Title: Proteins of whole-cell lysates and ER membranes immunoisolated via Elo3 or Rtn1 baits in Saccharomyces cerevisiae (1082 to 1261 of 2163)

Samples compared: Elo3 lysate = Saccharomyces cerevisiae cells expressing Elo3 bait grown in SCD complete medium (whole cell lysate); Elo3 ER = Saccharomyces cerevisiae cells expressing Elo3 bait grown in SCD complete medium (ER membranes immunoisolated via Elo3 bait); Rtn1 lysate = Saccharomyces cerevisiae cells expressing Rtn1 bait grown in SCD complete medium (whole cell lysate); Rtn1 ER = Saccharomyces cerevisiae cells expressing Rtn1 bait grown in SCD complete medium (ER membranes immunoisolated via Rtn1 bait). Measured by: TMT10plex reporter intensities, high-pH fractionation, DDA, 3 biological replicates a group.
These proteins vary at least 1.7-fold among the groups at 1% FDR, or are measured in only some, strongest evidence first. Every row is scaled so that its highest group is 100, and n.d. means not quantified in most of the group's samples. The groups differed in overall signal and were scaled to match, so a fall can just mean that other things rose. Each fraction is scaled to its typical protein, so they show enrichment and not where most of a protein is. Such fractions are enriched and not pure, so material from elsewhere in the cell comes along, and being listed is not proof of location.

* MBF1 (Multiprotein-bridging factor 1): Elo3 lysate = 100, Elo3 ER = 28, Rtn1 lysate = 91, Rtn1 ER = 24
* RIB5 (Riboflavin synthase): Elo3 lysate = 100, Elo3 ER = 15, Rtn1 lysate = 95, Rtn1 ER = 14
* CAF4 (CCR4-associated factor 4): Elo3 lysate = 25, Elo3 ER = 93, Rtn1 lysate = 24, Rtn1 ER = 100
* SPE3 (Spermidine synthase SPE3): Elo3 lysate = 100, Elo3 ER = 25, Rtn1 lysate = 95, Rtn1 ER = 20
* RPL6A (Large ribosomal subunit protein eL6A): Elo3 lysate = 100, Elo3 ER = 18, Rtn1 lysate = 100, Rtn1 ER = 23
* UBA1 (Ubiquitin-activating enzyme E1 1): Elo3 lysate = 100, Elo3 ER = 19, Rtn1 lysate = 98, Rtn1 ER = 22
* HIS4 (Histidine biosynthesis trifunctional protein): Elo3 lysate = 100, Elo3 ER = 25, Rtn1 lysate = 91, Rtn1 ER = 25
* MIC27 (MICOS complex subunit MIC27): Elo3 lysate = 27, Elo3 ER = 99, Rtn1 lysate = 27, Rtn1 ER = 100
* WRS1 (Tryptophan--tRNA ligase, cytoplasmic): Elo3 lysate = 99, Elo3 ER = 18, Rtn1 lysate = 100, Rtn1 ER = 19
* HTS1 (Histidine--tRNA ligase, mitochondrial): Elo3 lysate = 99, Elo3 ER = 19, Rtn1 lysate = 100, Rtn1 ER = 22
* SRO9 (RNA-binding protein SRO9): Elo3 lysate = 99, Elo3 ER = 26, Rtn1 lysate = 100, Rtn1 ER = 30
* GRX3 (Monothiol glutaredoxin-3): Elo3 lysate = 99, Elo3 ER = 20, Rtn1 lysate = 100, Rtn1 ER = 23
* HYP2 (Eukaryotic translation initiation factor 5A-1): Elo3 lysate = 100, Elo3 ER = 27, Rtn1 lysate = 87, Rtn1 ER = 20
* TRM5 (tRNA (guanine(37)-N(1))-methyltransferase): Elo3 lysate = 94, Elo3 ER = 27, Rtn1 lysate = 100, Rtn1 ER = 28
* EFG1 (rRNA-processing protein EFG1): Elo3 lysate = 100, Elo3 ER = 26, Rtn1 lysate = 100, Rtn1 ER = 26
* NSP1 (Nucleoporin NSP1): Elo3 lysate = 96, Elo3 ER = 23, Rtn1 lysate = 100, Rtn1 ER = 27
* CST6 (ATF/CREB activator 2): Elo3 lysate = 92, Elo3 ER = 28, Rtn1 lysate = 100, Rtn1 ER = 27
* SEC7 (ADP-ribosylation factor guanine nucleotide-exchange factor SEC7): Elo3 lysate = 25, Elo3 ER = 96, Rtn1 lysate = 27, Rtn1 ER = 100
* REG1 (Resistance to glucose repression protein 1): Elo3 lysate = 98, Elo3 ER = 28, Rtn1 lysate = 100, Rtn1 ER = 31
* HXK2 (Hexokinase-2): Elo3 lysate = 100, Elo3 ER = 21, Rtn1 lysate = 95, Rtn1 ER = 23
* MRP13 (Small ribosomal subunit protein mS27): Elo3 lysate = 100, Elo3 ER = 27, Rtn1 lysate = 97, Rtn1 ER = 30
* RPS12 (Small ribosomal subunit protein eS12): Elo3 lysate = 96, Elo3 ER = 23, Rtn1 lysate = 100, Rtn1 ER = 27
* FAR8 (Factor arrest protein 8): Elo3 lysate = 19, Elo3 ER = 100, Rtn1 lysate = 18, Rtn1 ER = 86
* PLB2 (Lysophospholipase 2): Elo3 lysate = 20, Elo3 ER = 100, Rtn1 lysate = 22, Rtn1 ER = 84
* PYP1 (Polyol phosphate phosphatase PYP1): Elo3 lysate = 100, Elo3 ER = 19, Rtn1 lysate = 94, Rtn1 ER = 21
* MGR3 (Mitochondrial inner membrane i-AAA protease supercomplex subunit MGR3): Elo3 lysate = 26, Elo3 ER = 98, Rtn1 lysate = 26, Rtn1 ER = 100
* ALK1 (Serine/threonine-protein kinase Haspin homolog ALK1): Elo3 lysate = 24, Elo3 ER = 99, Rtn1 lysate = 23, Rtn1 ER = 100
* PHO13 (4-nitrophenylphosphatase): Elo3 lysate = 98, Elo3 ER = 21, Rtn1 lysate = 100, Rtn1 ER = 25
* ELP4 (Elongator complex protein 4): Elo3 lysate = 100, Elo3 ER = 22, Rtn1 lysate = 88, Rtn1 ER = 24
* PRP19 (Pre-mRNA-processing factor 19): Elo3 lysate = 89, Elo3 ER = 22, Rtn1 lysate = 100, Rtn1 ER = 22
* HEM12 (Uroporphyrinogen decarboxylase): Elo3 lysate = 100, Elo3 ER = 30, Rtn1 lysate = 95, Rtn1 ER = 26
* CLC1 (Clathrin light chain): Elo3 lysate = 100, Elo3 ER = 9, Rtn1 lysate = 80, Rtn1 ER = 13
* MAK11 (Protein MAK11): Elo3 lysate = 97, Elo3 ER = 23, Rtn1 lysate = 100, Rtn1 ER = 25
* NOP12 (Nucleolar protein 12): Elo3 lysate = 91, Elo3 ER = 32, Rtn1 lysate = 100, Rtn1 ER = 25
* MRPL31 (Large ribosomal subunit protein mL60): Elo3 lysate = 23, Elo3 ER = 100, Rtn1 lysate = 24, Rtn1 ER = 100
* EAP1 (Protein EAP1): Elo3 lysate = 97, Elo3 ER = 28, Rtn1 lysate = 100, Rtn1 ER = 27
* MOB2 (CBK1 kinase activator protein MOB2): Elo3 lysate = 25, Elo3 ER = 85, Rtn1 lysate = 28, Rtn1 ER = 100
* RRP40 (Exosome complex component RRP40): Elo3 lysate = 95, Elo3 ER = 26, Rtn1 lysate = 100, Rtn1 ER = 31
* SEC65 (Signal recognition particle subunit SEC65): Elo3 lysate = 100, Elo3 ER = 28, Rtn1 lysate = 92, Rtn1 ER = 26
* AIM41 (Altered inheritance of mitochondria protein 41, mitochondrial): Elo3 lysate = 100, Elo3 ER = 21, Rtn1 lysate = 57, Rtn1 ER = 17
* SKP1 (Suppressor of kinetochore protein 1): Elo3 lysate = 100, Elo3 ER = 25, Rtn1 lysate = 78, Rtn1 ER = 25
* GUS1 (Glutamate--tRNA ligase, cytoplasmic): Elo3 lysate = 100, Elo3 ER = 26, Rtn1 lysate = 95, Rtn1 ER = 26
* FCF2 (rRNA-processing protein FCF2): Elo3 lysate = 95, Elo3 ER = 24, Rtn1 lysate = 100, Rtn1 ER = 26
* LAP3 (Cysteine proteinase 1, mitochondrial): Elo3 lysate = 100, Elo3 ER = 27, Rtn1 lysate = 98, Rtn1 ER = 34
* LCB4 (Sphingoid long chain base kinase 4): Elo3 lysate = 21, Elo3 ER = 100, Rtn1 lysate = 23, Rtn1 ER = 97
* OPI10 (Protein OPI10): Elo3 lysate = 93, Elo3 ER = 26, Rtn1 lysate = 100, Rtn1 ER = 19
* KRR1 (KRR1 small subunit processome component): Elo3 lysate = 96, Elo3 ER = 30, Rtn1 lysate = 100, Rtn1 ER = 24
* AAP1 (Alanine/arginine aminopeptidase): Elo3 lysate = 100, Elo3 ER = 25, Rtn1 lysate = 100, Rtn1 ER = 28
* YHR112C (Uncharacterized trans-sulfuration enzyme YHR112C): Elo3 lysate = 100, Elo3 ER = 29, Rtn1 lysate = 97, Rtn1 ER = 23
* IRA1 (Inhibitory regulator protein IRA1): Elo3 lysate = 27, Elo3 ER = 96, Rtn1 lysate = 29, Rtn1 ER = 100
* GLN4 (Glutamine--tRNA ligase): Elo3 lysate = 100, Elo3 ER = 23, Rtn1 lysate = 98, Rtn1 ER = 27
* RPL43A (Large ribosomal subunit protein eL43A): Elo3 lysate = 94, Elo3 ER = 27, Rtn1 lysate = 100, Rtn1 ER = 26
* FIS1 (Mitochondrial fission 1 protein): Elo3 lysate = 22, Elo3 ER = 100, Rtn1 lysate = 21, Rtn1 ER = 80
* YCR016W (Uncharacterized protein YCR016W): Elo3 lysate = 96, Elo3 ER = 28, Rtn1 lysate = 100, Rtn1 ER = 28
* YCK1 (Casein kinase I homolog 1): Elo3 lysate = 18, Elo3 ER = 100, Rtn1 lysate = 19, Rtn1 ER = 90
* ERG6 (Sterol 24-C-methyltransferase ERG6): Elo3 lysate = 30, Elo3 ER = 93, Rtn1 lysate = 28, Rtn1 ER = 100
* ATP7 (ATP synthase subunit d, mitochondrial): Elo3 lysate = 21, Elo3 ER = 100, Rtn1 lysate = 11, Rtn1 ER = 62
* SQT1 (Ribosome assembly protein SQT1): Elo3 lysate = 100, Elo3 ER = 21, Rtn1 lysate = 99, Rtn1 ER = 23
* SVF1 (Ceramide-binding protein SVF1): Elo3 lysate = 100, Elo3 ER = 19, Rtn1 lysate = 98, Rtn1 ER = 19
* DED81 (Asparagine--tRNA ligase, cytoplasmic): Elo3 lysate = 100, Elo3 ER = 36, Rtn1 lysate = 98, Rtn1 ER = 25
* VPS54 (Vacuolar protein sorting-associated protein 54): Elo3 lysate = 28, Elo3 ER = 100, Rtn1 lysate = 29, Rtn1 ER = 99
* MET12 (Methylenetetrahydrofolate reductase 1): Elo3 lysate = 100, Elo3 ER = 18, Rtn1 lysate = 96, Rtn1 ER = 15
* UTP23 (rRNA-processing protein UTP23): Elo3 lysate = 94, Elo3 ER = 27, Rtn1 lysate = 100, Rtn1 ER = 31
* YBR053C (Uncharacterized protein YBR053C): Elo3 lysate = 100, Elo3 ER = 28, Rtn1 lysate = 89, Rtn1 ER = 21
* MKT1 (Post-transcriptional regulator MKT1): Elo3 lysate = 28, Elo3 ER = 98, Rtn1 lysate = 29, Rtn1 ER = 100
* MCX1 (ATP-dependent clpX-like chaperone, mitochondrial): Elo3 lysate = 26, Elo3 ER = 96, Rtn1 lysate = 26, Rtn1 ER = 100
* ACH1 (Acetyl-CoA hydrolase): Elo3 lysate = 100, Elo3 ER = 27, Rtn1 lysate = 95, Rtn1 ER = 29
* BRX1 (Ribosome biogenesis protein BRX1): Elo3 lysate = 95, Elo3 ER = 29, Rtn1 lysate = 100, Rtn1 ER = 29
* RHO3 (GTP-binding protein RHO3): Elo3 lysate = 20, Elo3 ER = 100, Rtn1 lysate = 20, Rtn1 ER = 87
* TGL1 (Sterol esterase TGL1): Elo3 lysate = 24, Elo3 ER = 99, Rtn1 lysate = 24, Rtn1 ER = 100
* CYT1 (Cytochrome c1, heme protein, mitochondrial): Elo3 lysate = 28, Elo3 ER = 100, Rtn1 lysate = 27, Rtn1 ER = 97
* GPM2 (Phosphoglycerate mutase 2): Elo3 lysate = 100, Elo3 ER = 22, Rtn1 lysate = 92, Rtn1 ER = 23
* ASN1 (Asparagine synthetase [glutamine-hydrolyzing] 1): Elo3 lysate = 100, Elo3 ER = 25, Rtn1 lysate = 94, Rtn1 ER = 26
* RCF1 (Respiratory supercomplex factor 1, mitochondrial): Elo3 lysate = 25, Elo3 ER = 100, Rtn1 lysate = 24, Rtn1 ER = 90
* RPL3 (Large ribosomal subunit protein uL3): Elo3 lysate = 28, Elo3 ER = 91, Rtn1 lysate = 27, Rtn1 ER = 100
* YHR097C (Uncharacterized protein YHR097C): Elo3 lysate = 100, Elo3 ER = 29, Rtn1 lysate = 94, Rtn1 ER = 31
* NUC1 (Mitochondrial nuclease): Elo3 lysate = 23, Elo3 ER = 100, Rtn1 lysate = 23, Rtn1 ER = 86
* NUP170 (Nucleoporin NUP170): Elo3 lysate = 30, Elo3 ER = 100, Rtn1 lysate = 31, Rtn1 ER = 78
* SEC13 (Protein transport protein SEC13): Elo3 lysate = 100, Elo3 ER = 23, Rtn1 lysate = 97, Rtn1 ER = 28
* SHB17 (Sedoheptulose 1,7-bisphosphatase): Elo3 lysate = 100, Elo3 ER = 29, Rtn1 lysate = 86, Rtn1 ER = 25
* CKA2 (Casein kinase II subunit alpha'): Elo3 lysate = 100, Elo3 ER = 28, Rtn1 lysate = 96, Rtn1 ER = 25
* ZUO1 (Zuotin): Elo3 lysate = 95, Elo3 ER = 28, Rtn1 lysate = 100, Rtn1 ER = 26
* ILV3 (Dihydroxy-acid dehydratase, mitochondrial): Elo3 lysate = 98, Elo3 ER = 21, Rtn1 lysate = 100, Rtn1 ER = 28
* MAE1 (NAD-dependent malic enzyme, mitochondrial): Elo3 lysate = 98, Elo3 ER = 29, Rtn1 lysate = 100, Rtn1 ER = 30
* TAM41 (Phosphatidate cytidylyltransferase, mitochondrial): Elo3 lysate = 23, Elo3 ER = 100, Rtn1 lysate = 25, Rtn1 ER = 82
* ATM1 (Iron-sulfur clusters transporter ATM1, mitochondrial): Elo3 lysate = 27, Elo3 ER = 100, Rtn1 lysate = 26, Rtn1 ER = 99
* TPS1 (Alpha,alpha-trehalose-phosphate synthase [UDP-forming] 56 kDa subunit): Elo3 lysate = 100, Elo3 ER = 24, Rtn1 lysate = 90, Rtn1 ER = 24
* MPE1 (Protein MPE1): Elo3 lysate = 96, Elo3 ER = 29, Rtn1 lysate = 100, Rtn1 ER = 29
* HHO1 (Histone H1): Elo3 lysate = 100, Elo3 ER = 16, Rtn1 lysate = 100, Rtn1 ER = 20
* ATE1 (Arginyl-tRNA--protein transferase 1): Elo3 lysate = 100, Elo3 ER = 26, Rtn1 lysate = 98, Rtn1 ER = 24
* GLC7 (Serine/threonine-protein phosphatase PP1-2): Elo3 lysate = 100, Elo3 ER = 27, Rtn1 lysate = 99, Rtn1 ER = 27
* YOL098C (Uncharacterized protein YOL098C): Elo3 lysate = 98, Elo3 ER = 31, Rtn1 lysate = 100, Rtn1 ER = 32
* RKI1 (Ribose-5-phosphate isomerase): Elo3 lysate = 95, Elo3 ER = 38, Rtn1 lysate = 100, Rtn1 ER = 23
* GLR1 (Glutathione reductase): Elo3 lysate = 100, Elo3 ER = 31, Rtn1 lysate = 96, Rtn1 ER = 29
* SSP120 (Protein SSP120): Elo3 lysate = 23, Elo3 ER = 100, Rtn1 lysate = 21, Rtn1 ER = 99
* LTV1 (Protein LTV1): Elo3 lysate = 94, Elo3 ER = 24, Rtn1 lysate = 100, Rtn1 ER = 31
* RPA43 (DNA-directed RNA polymerase I subunit RPA43): Elo3 lysate = 99, Elo3 ER = 23, Rtn1 lysate = 100, Rtn1 ER = 23
* RPS26A (Small ribosomal subunit protein eS26A): Elo3 lysate = 99, Elo3 ER = 22, Rtn1 lysate = 100, Rtn1 ER = 25
* DRN1 (CWF19-like protein DRN1): Elo3 lysate = 96, Elo3 ER = 36, Rtn1 lysate = 100, Rtn1 ER = 22
* RPS11A (Small ribosomal subunit protein uS17A): Elo3 lysate = 24, Elo3 ER = 78, Rtn1 lysate = 22, Rtn1 ER = 100
* SKY1 (Serine/threonine-protein kinase SKY1): Elo3 lysate = 27, Elo3 ER = 96, Rtn1 lysate = 30, Rtn1 ER = 100
* YRB1 (Ran-specific GTPase-activating protein 1): Elo3 lysate = 100, Elo3 ER = 30, Rtn1 lysate = 95, Rtn1 ER = 36
* MIS1 (C-1-tetrahydrofolate synthase, mitochondrial): Elo3 lysate = 98, Elo3 ER = 32, Rtn1 lysate = 100, Rtn1 ER = 29
* PAL1 (Protein PAL1): Elo3 lysate = 96, Elo3 ER = 31, Rtn1 lysate = 100, Rtn1 ER = 33
* BRF1 (Transcription factor IIIB 70 kDa subunit): Elo3 lysate = 27, Elo3 ER = 100, Rtn1 lysate = 28, Rtn1 ER = 97
* SNU23 (23 kDa U4/U6.U5 small nuclear ribonucleoprotein component): Elo3 lysate = 100, Elo3 ER = 29, Rtn1 lysate = 92, Rtn1 ER = 31
* ERG12 (Mevalonate kinase): Elo3 lysate = 99, Elo3 ER = 29, Rtn1 lysate = 100, Rtn1 ER = 32
* MRPL23 (Large ribosomal subunit protein uL13m): Elo3 lysate = 25, Elo3 ER = 88, Rtn1 lysate = 28, Rtn1 ER = 100
* ADH6 (NADP-dependent alcohol dehydrogenase 6): Elo3 lysate = 91, Elo3 ER = 16, Rtn1 lysate = 100, Rtn1 ER = 13
* TCD1 (tRNA threonylcarbamoyladenosine dehydratase 1): Elo3 lysate = 26, Elo3 ER = 100, Rtn1 lysate = 25, Rtn1 ER = 94
* YTM1 (Ribosome biogenesis protein YTM1): Elo3 lysate = 100, Elo3 ER = 24, Rtn1 lysate = 100, Rtn1 ER = 29
* BNA7 (Kynurenine formamidase): Elo3 lysate = 100, Elo3 ER = 23, Rtn1 lysate = 97, Rtn1 ER = 27
* RPS1B (Small ribosomal subunit protein eS1B): Elo3 lysate = 100, Elo3 ER = 24, Rtn1 lysate = 97, Rtn1 ER = 28
* MRPL16 (Large ribosomal subunit protein uL16m): Elo3 lysate = 100, Elo3 ER = 32, Rtn1 lysate = 97, Rtn1 ER = 26
* IDP1 (Isocitrate dehydrogenase [NADP], mitochondrial): Elo3 lysate = 100, Elo3 ER = 29, Rtn1 lysate = 97, Rtn1 ER = 27
* ARO7 (Chorismate mutase): Elo3 lysate = 100, Elo3 ER = 25, Rtn1 lysate = 92, Rtn1 ER = 28
* SUI2 (Eukaryotic translation initiation factor 2 subunit alpha): Elo3 lysate = 100, Elo3 ER = 24, Rtn1 lysate = 92, Rtn1 ER = 25
* YHL008C (Uncharacterized transporter YHL008C): Elo3 lysate = 19, Elo3 ER = 100, Rtn1 lysate = 22, Rtn1 ER = 91
* YIP3 (Prenylated Rab acceptor 1): Elo3 lysate = 31, Elo3 ER = 100, Rtn1 lysate = 28, Rtn1 ER = 99
* NCA2 (Nuclear control of ATPase protein 2): Elo3 lysate = 26, Elo3 ER = 100, Rtn1 lysate = 28, Rtn1 ER = 93
* URA1 (Dihydroorotate dehydrogenase (fumarate)): Elo3 lysate = 100, Elo3 ER = 26, Rtn1 lysate = 83, Rtn1 ER = 24
* MYO4 (Myosin-4): Elo3 lysate = 29, Elo3 ER = 89, Rtn1 lysate = 29, Rtn1 ER = 100
* PRE3 (Proteasome subunit beta type-1): Elo3 lysate = 100, Elo3 ER = 20, Rtn1 lysate = 100, Rtn1 ER = 23
* NMD3 (60S ribosomal export protein NMD3): Elo3 lysate = 100, Elo3 ER = 21, Rtn1 lysate = 100, Rtn1 ER = 24
* YER152C (Uncharacterized protein YER152C): Elo3 lysate = 100, Elo3 ER = 25, Rtn1 lysate = 97, Rtn1 ER = 27
* NOP4 (Nucleolar protein 4): Elo3 lysate = 91, Elo3 ER = 29, Rtn1 lysate = 100, Rtn1 ER = 33
* RPS10B (Small ribosomal subunit protein eS10B): Elo3 lysate = 100, Elo3 ER = 24, Rtn1 lysate = 81, Rtn1 ER = 19
* TRM10 (tRNA (guanine(9)-N1)-methyltransferase): Elo3 lysate = 100, Elo3 ER = 28, Rtn1 lysate = 99, Rtn1 ER = 28
* ENT3 (Epsin-3): Elo3 lysate = 100, Elo3 ER = 31, Rtn1 lysate = 93, Rtn1 ER = 35
* MET22 (3'(2'),5'-bisphosphate nucleotidase): Elo3 lysate = 100, Elo3 ER = 33, Rtn1 lysate = 96, Rtn1 ER = 27
* VMA7 (V-type proton ATPase subunit F): Elo3 lysate = 100, Elo3 ER = 29, Rtn1 lysate = 99, Rtn1 ER = 26
* ZRT3 (Zinc-regulated transporter 3): Elo3 lysate = 18, Elo3 ER = 100, Rtn1 lysate = 17, Rtn1 ER = 76
* DSK2 (Ubiquitin domain-containing protein DSK2): Elo3 lysate = 100, Elo3 ER = 27, Rtn1 lysate = 93, Rtn1 ER = 28
* SSF1 (Ribosome biogenesis protein SSF1): Elo3 lysate = 93, Elo3 ER = 26, Rtn1 lysate = 100, Rtn1 ER = 29
* THS1 (Threonine--tRNA ligase, cytoplasmic): Elo3 lysate = 100, Elo3 ER = 29, Rtn1 lysate = 98, Rtn1 ER = 30
* YER156C (MYG1 protein YER156C): Elo3 lysate = 100, Elo3 ER = 22, Rtn1 lysate = 93, Rtn1 ER = 29
* PUF6 (Pumilio homology domain family member 6): Elo3 lysate = 96, Elo3 ER = 33, Rtn1 lysate = 100, Rtn1 ER = 26
* NUP2 (Nucleoporin NUP2): Elo3 lysate = 94, Elo3 ER = 26, Rtn1 lysate = 100, Rtn1 ER = 22
* RPL1A (Large ribosomal subunit protein uL1A): Elo3 lysate = 100, Elo3 ER = 25, Rtn1 lysate = 92, Rtn1 ER = 29
* FUM1 (Fumarate hydratase, mitochondrial): Elo3 lysate = 100, Elo3 ER = 30, Rtn1 lysate = 98, Rtn1 ER = 34
* TDA10 (Probable ATP-dependent kinase TDA10): Elo3 lysate = 100, Elo3 ER = 23, Rtn1 lysate = 96, Rtn1 ER = 23
* UBA2 (Ubiquitin-activating enzyme E1-like): Elo3 lysate = 100, Elo3 ER = 29, Rtn1 lysate = 99, Rtn1 ER = 30
* PUS7 (Multisubstrate pseudouridine synthase 7): Elo3 lysate = 98, Elo3 ER = 23, Rtn1 lysate = 100, Rtn1 ER = 12
* ERG10 (Acetyl-CoA acetyltransferase): Elo3 lysate = 100, Elo3 ER = 21, Rtn1 lysate = 93, Rtn1 ER = 27
* RPN12 (26S proteasome regulatory subunit RPN12): Elo3 lysate = 100, Elo3 ER = 35, Rtn1 lysate = 85, Rtn1 ER = 28
* TRM9 (tRNA (carboxymethyluridine(34)-5-O)-methyltransferase): Elo3 lysate = 100, Elo3 ER = 34, Rtn1 lysate = 97, Rtn1 ER = 31
* UGP1 (UTP--glucose-1-phosphate uridylyltransferase): Elo3 lysate = 100, Elo3 ER = 27, Rtn1 lysate = 90, Rtn1 ER = 29
* SSF2 (Ribosome biogenesis protein SSF2): Elo3 lysate = 100, Elo3 ER = 25, Rtn1 lysate = 100, Rtn1 ER = 27
* RNR4 (Ribonucleoside-diphosphate reductase small chain 2): Elo3 lysate = 100, Elo3 ER = 20, Rtn1 lysate = 88, Rtn1 ER = 24
* NTH2 (Probable trehalase): Elo3 lysate = 32, Elo3 ER = 100, Rtn1 lysate = 32, Rtn1 ER = 99
* UBC7 (Ubiquitin-conjugating enzyme E2 7): Elo3 lysate = 23, Elo3 ER = 100, Rtn1 lysate = 22, Rtn1 ER = 81
* TRM13 (tRNA:m(4)X modification enzyme TRM13): Elo3 lysate = 93, Elo3 ER = 33, Rtn1 lysate = 100, Rtn1 ER = 27
* YKE2 (Prefoldin subunit 6): Elo3 lysate = 100, Elo3 ER = 27, Rtn1 lysate = 96, Rtn1 ER = 23
* SEC10 (Exocyst complex component SEC10): Elo3 lysate = 28, Elo3 ER = 93, Rtn1 lysate = 28, Rtn1 ER = 100
* MPP6 (M-phase phosphoprotein 6 homolog): Elo3 lysate = 89, Elo3 ER = 37, Rtn1 lysate = 100, Rtn1 ER = 32
* CDC7 (Cell division control protein 7): Elo3 lysate = 30, Elo3 ER = 100, Rtn1 lysate = 28, Rtn1 ER = 98
* KTD1 (Protein-toxin resistance protein KTD1): Elo3 lysate = 20, Elo3 ER = 100, Rtn1 lysate = 21, Rtn1 ER = 88
* TOR1 (Serine/threonine-protein kinase TOR1): Elo3 lysate = 25, Elo3 ER = 100, Rtn1 lysate = 26, Rtn1 ER = 96
* PRO1 (Glutamate 5-kinase): Elo3 lysate = 89, Elo3 ER = 24, Rtn1 lysate = 100, Rtn1 ER = 29
* MRPL40 (Large ribosomal subunit protein uL24m): Elo3 lysate = 100, Elo3 ER = 32, Rtn1 lysate = 98, Rtn1 ER = 28
* YGR283C (Putative methyltransferase YGR283C): Elo3 lysate = 83, Elo3 ER = 22, Rtn1 lysate = 100, Rtn1 ER = 22
* GLT1 (Glutamate synthase [NADH]): Elo3 lysate = 99, Elo3 ER = 29, Rtn1 lysate = 100, Rtn1 ER = 37
* OMA1 (Mitochondrial metalloendopeptidase OMA1): Elo3 lysate = 29, Elo3 ER = 98, Rtn1 lysate = 30, Rtn1 ER = 100
* SEC28 (Coatomer subunit epsilon): Elo3 lysate = 100, Elo3 ER = 29, Rtn1 lysate = 93, Rtn1 ER = 29
* PDX1 (Pyruvate dehydrogenase complex protein X component, mitochondrial): Elo3 lysate = 100, Elo3 ER = 37, Rtn1 lysate = 90, Rtn1 ER = 31
* NUP157 (Nucleoporin NUP157): Elo3 lysate = 31, Elo3 ER = 100, Rtn1 lysate = 31, Rtn1 ER = 79
* BDF1 (Bromodomain-containing factor 1): Elo3 lysate = 100, Elo3 ER = 35, Rtn1 lysate = 94, Rtn1 ER = 30
* SCJ1 (DnaJ-related protein SCJ1): Elo3 lysate = 25, Elo3 ER = 100, Rtn1 lysate = 28, Rtn1 ER = 89
* MSC1 (Meiotic sister chromatid recombination protein 1): Elo3 lysate = 20, Elo3 ER = 100, Rtn1 lysate = 19, Rtn1 ER = 51
* GOR1 (Glyoxylate reductase 1): Elo3 lysate = 100, Elo3 ER = 29, Rtn1 lysate = 91, Rtn1 ER = 28
* DTD1 (D-aminoacyl-tRNA deacylase): Elo3 lysate = 95, Elo3 ER = 11, Rtn1 lysate = 100, Rtn1 ER = 12
* AHA1 (Hsp90 co-chaperone AHA1): Elo3 lysate = 30, Elo3 ER = 74, Rtn1 lysate = 30, Rtn1 ER = 100
* ARC19 (Actin-related protein 2/3 complex subunit 4): Elo3 lysate = 100, Elo3 ER = 33, Rtn1 lysate = 84, Rtn1 ER = 32
* BNR1 (BNI1-related protein 1): Elo3 lysate = 32, Elo3 ER = 94, Rtn1 lysate = 32, Rtn1 ER = 100
* RML2 (Large ribosomal subunit protein uL2m): Elo3 lysate = 28, Elo3 ER = 89, Rtn1 lysate = 28, Rtn1 ER = 100
* TRP4 (Anthranilate phosphoribosyltransferase): Elo3 lysate = 94, Elo3 ER = 32, Rtn1 lysate = 100, Rtn1 ER = 35
* OM14 (Mitochondrial outer membrane protein OM14): Elo3 lysate = 24, Elo3 ER = 100, Rtn1 lysate = 21, Rtn1 ER = 78
* DCK1 (DOCK-like protein 1): Elo3 lysate = 29, Elo3 ER = 100, Rtn1 lysate = 30, Rtn1 ER = 93
* SDS22 (Protein phosphatase 1 regulatory subunit SDS22): Elo3 lysate = 100, Elo3 ER = 19, Rtn1 lysate = 88, Rtn1 ER = 22
* YOL057W (Probable dipeptidyl peptidase 3): Elo3 lysate = 94, Elo3 ER = 36, Rtn1 lysate = 100, Rtn1 ER = 29